== Tyrosine phosphorylation in human TMD8 lymphoma cells after chemical-genetic CSK inhibition ==

TMD8 diffuse large B-cell lymphoma cells were engineered to express CSK with a T266G gatekeeper mutation, which makes the kinase selectively sensitive to the bulky inhibitor 3-IB-PP1. CSK phosphorylates the C-terminal inhibitory tyrosine of Src-family kinases such as LYN. Blocking CSK is therefore expected to release LYN activity and downstream B-cell receptor signalling. Cells received 3-IB-PP1 for 15 minutes or 2 hours or DMSO, and phosphotyrosine peptides were enriched by antibody.

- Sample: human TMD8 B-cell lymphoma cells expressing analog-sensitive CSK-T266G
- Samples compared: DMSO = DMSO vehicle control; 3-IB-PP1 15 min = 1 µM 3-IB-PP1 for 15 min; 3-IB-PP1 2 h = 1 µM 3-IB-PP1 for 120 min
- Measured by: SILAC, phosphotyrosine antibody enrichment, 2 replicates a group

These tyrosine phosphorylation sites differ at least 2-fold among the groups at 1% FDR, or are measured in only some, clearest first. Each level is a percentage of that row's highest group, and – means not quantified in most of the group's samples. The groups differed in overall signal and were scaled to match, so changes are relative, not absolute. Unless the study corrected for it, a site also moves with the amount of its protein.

{"gene": "PSTPIP2", "site": "Y267", "accession": "Q9H939", "DMSO": 2, "3-IB-PP1 15 min": 24, "3-IB-PP1 2 h": 100}
{"gene": "HGS", "site": "Y286", "accession": "O14964", "DMSO": 5, "3-IB-PP1 15 min": 100, "3-IB-PP1 2 h": 15}
{"gene": "ITSN2", "site": "Y665", "accession": "Q9NZM3", "DMSO": 2, "3-IB-PP1 15 min": 100, "3-IB-PP1 2 h": 7}
{"gene": "TJP2", "site": "Y1118", "accession": "Q9UDY2", "DMSO": 12, "3-IB-PP1 15 min": 6, "3-IB-PP1 2 h": 100}
{"gene": "LYN", "site": "Y32", "accession": "P07948", "DMSO": 13, "3-IB-PP1 15 min": 100, "3-IB-PP1 2 h": 8}
{"gene": "ITSN2", "site": "Y553", "accession": "Q9NZM3", "DMSO": 9, "3-IB-PP1 15 min": 100, "3-IB-PP1 2 h": 22}
{"gene": "SLAMF6", "site": "Y274", "accession": "Q96DU3", "DMSO": 10, "3-IB-PP1 15 min": 100, "3-IB-PP1 2 h": 96}
{"gene": "HGS", "site": "Y334", "accession": "O14964", "DMSO": 10, "3-IB-PP1 15 min": 100, "3-IB-PP1 2 h": 23}
{"gene": "SIT1", "site": "Y127", "accession": "Q9Y3P8", "DMSO": 13, "3-IB-PP1 15 min": 100, "3-IB-PP1 2 h": 59}
{"gene": "SIT1", "site": "Y148", "accession": "Q9Y3P8", "DMSO": 11, "3-IB-PP1 15 min": 100, "3-IB-PP1 2 h": 64}
{"gene": "PI4KA", "site": "Y1154", "accession": "P42356", "DMSO": 17, "3-IB-PP1 15 min": 13, "3-IB-PP1 2 h": 100}
{"gene": "DOK1", "site": "Y315", "accession": "Q99704", "DMSO": 14, "3-IB-PP1 15 min": 100, "3-IB-PP1 2 h": 71}
{"gene": "CSK", "site": "Y18", "accession": "P41240", "DMSO": 13, "3-IB-PP1 15 min": 100, "3-IB-PP1 2 h": 38}
{"gene": "DOK1", "site": "Y449", "accession": "Q99704", "DMSO": 16, "3-IB-PP1 15 min": 100, "3-IB-PP1 2 h": 95}
{"gene": "DOK1", "site": "Y296", "accession": "Q99704", "DMSO": 17, "3-IB-PP1 15 min": 100, "3-IB-PP1 2 h": 86}
{"gene": "STAM", "site": "Y198", "accession": "Q92783", "DMSO": 62, "3-IB-PP1 15 min": 100, "3-IB-PP1 2 h": 12}
{"gene": "LYN", "site": "Y460", "accession": "P07948", "DMSO": 10, "3-IB-PP1 15 min": 100, "3-IB-PP1 2 h": 36}
{"gene": "DOK3", "site": "Y381", "accession": "Q7L591", "DMSO": 18, "3-IB-PP1 15 min": 82, "3-IB-PP1 2 h": 100}
{"gene": "DOK3", "site": "Y432", "accession": "Q7L591", "DMSO": 14, "3-IB-PP1 15 min": 91, "3-IB-PP1 2 h": 100}
{"gene": "DOK1", "site": "Y409", "accession": "Q99704", "DMSO": 21, "3-IB-PP1 15 min": 100, "3-IB-PP1 2 h": 79}
{"gene": "PEAK1", "site": "Y635", "accession": "Q9H792", "DMSO": 21, "3-IB-PP1 15 min": 100, "3-IB-PP1 2 h": 75}
{"gene": "STAM2", "site": "Y374", "accession": "O75886", "DMSO": 14, "3-IB-PP1 15 min": 100, "3-IB-PP1 2 h": 22}
{"gene": "CD22", "site": "Y796", "accession": "P20273", "DMSO": 24, "3-IB-PP1 15 min": 100, "3-IB-PP1 2 h": 41}
{"gene": "TOM1", "site": "Y386", "accession": "O60784", "DMSO": 20, "3-IB-PP1 15 min": 100, "3-IB-PP1 2 h": 26}
{"gene": "CSK", "site": "Y184", "accession": "P41240", "DMSO": 21, "3-IB-PP1 15 min": 100, "3-IB-PP1 2 h": 51}
{"gene": "DOK3", "site": "Y398", "accession": "Q7L591", "DMSO": 27, "3-IB-PP1 15 min": 62, "3-IB-PP1 2 h": 100}
{"gene": "TOP1/TOP1MT", "site": "Y723", "accession": "P11387", "DMSO": 100, "3-IB-PP1 15 min": 81, "3-IB-PP1 2 h": 20}
{"gene": "STAM", "site": "Y384", "accession": "Q92783", "DMSO": 19, "3-IB-PP1 15 min": 100, "3-IB-PP1 2 h": 22}
{"gene": "SHC1", "site": "Y427", "accession": "P29353", "DMSO": 27, "3-IB-PP1 15 min": 100, "3-IB-PP1 2 h": 75}
{"gene": "LYN", "site": "Y508", "accession": "P07948", "DMSO": 100, "3-IB-PP1 15 min": 34, "3-IB-PP1 2 h": 24}
{"gene": "RASA1", "site": "Y460", "accession": "P20936", "DMSO": 21, "3-IB-PP1 15 min": 100, "3-IB-PP1 2 h": 65}
{"gene": "DOK1", "site": "Y398", "accession": "Q99704", "DMSO": 32, "3-IB-PP1 15 min": 100, "3-IB-PP1 2 h": 100}
{"gene": "THEMIS2", "site": "Y605", "accession": "Q5TEJ8", "DMSO": 28, "3-IB-PP1 15 min": 100, "3-IB-PP1 2 h": 30}
{"gene": "TARS1", "site": "Y298", "accession": "P26639", "DMSO": 39, "3-IB-PP1 15 min": 24, "3-IB-PP1 2 h": 100}
{"gene": "PTPN18", "site": "Y389", "accession": "Q99952", "DMSO": 23, "3-IB-PP1 15 min": 100, "3-IB-PP1 2 h": 92}
{"gene": "ABCF1", "site": "Y416", "accession": "Q8NE71", "DMSO": 100, "3-IB-PP1 15 min": 25, "3-IB-PP1 2 h": 33}
{"gene": "LAPTM5", "site": "Y239", "accession": "Q13571", "DMSO": 24, "3-IB-PP1 15 min": 100, "3-IB-PP1 2 h": 41}
{"gene": "CD79A", "site": "Y210", "accession": "P11912", "DMSO": 29, "3-IB-PP1 15 min": 100, "3-IB-PP1 2 h": 37}
{"gene": "TIMMDC1", "site": "Y113", "accession": "Q9NPL8", "DMSO": 100, "3-IB-PP1 15 min": 26, "3-IB-PP1 2 h": 80}
{"gene": "SYK", "site": "Y525", "accession": "P43405", "DMSO": 47, "3-IB-PP1 15 min": 100, "3-IB-PP1 2 h": 27}
{"gene": "HGS", "site": "Y216", "accession": "O14964", "DMSO": 28, "3-IB-PP1 15 min": 28, "3-IB-PP1 2 h": 100}
{"gene": "SYK", "site": "Y526", "accession": "P43405", "DMSO": 56, "3-IB-PP1 15 min": 100, "3-IB-PP1 2 h": 33}
{"gene": "SDCBP", "site": "Y46", "accession": "O00560", "DMSO": 36, "3-IB-PP1 15 min": 48, "3-IB-PP1 2 h": 100}
{"gene": "CLTC", "site": "Y634", "accession": "Q00610", "DMSO": 49, "3-IB-PP1 15 min": 36, "3-IB-PP1 2 h": 100}
{"gene": "CRKL", "site": "Y251", "accession": "P46109", "DMSO": 36, "3-IB-PP1 15 min": 100, "3-IB-PP1 2 h": 66}
{"gene": "MAPK3", "site": "Y204", "accession": "P27361", "DMSO": 100, "3-IB-PP1 15 min": 40, "3-IB-PP1 2 h": 73}
{"gene": "PTPN6", "site": "Y276", "accession": "P29350", "DMSO": 49, "3-IB-PP1 15 min": 37, "3-IB-PP1 2 h": 100}
{"gene": "WAS", "site": "Y212", "accession": "P42768", "DMSO": 48, "3-IB-PP1 15 min": 100, "3-IB-PP1 2 h": 39}
{"gene": "SLAMF1", "site": "Y281", "accession": "Q13291", "DMSO": 43, "3-IB-PP1 15 min": 100, "3-IB-PP1 2 h": 100}
{"gene": "BTK", "site": "Y551", "accession": "Q06187", "DMSO": 100, "3-IB-PP1 15 min": 80, "3-IB-PP1 2 h": 48}
{"gene": "TMEM192", "site": "Y213", "accession": "Q8IY95", "DMSO": 100, "3-IB-PP1 15 min": 49, "3-IB-PP1 2 h": 65}
{"gene": "PRKCD", "site": "Y313", "accession": "Q05655", "DMSO": 100, "3-IB-PP1 15 min": 75, "3-IB-PP1 2 h": 49}

Phosphorylation of LYN Y508, the C-terminal inhibitory site that CSK targets, falls steadily after inhibition. Many other sites rise sharply at 15 minutes, on the inhibitory adapters DOK1, DOK3 and SIT1, on the inhibitory co-receptor CD22, and on the endosomal sorting proteins HGS, STAM and STAM2. Several of these sites, such as those on HGS, STAM and ITSN2, have declined again by 2 hours.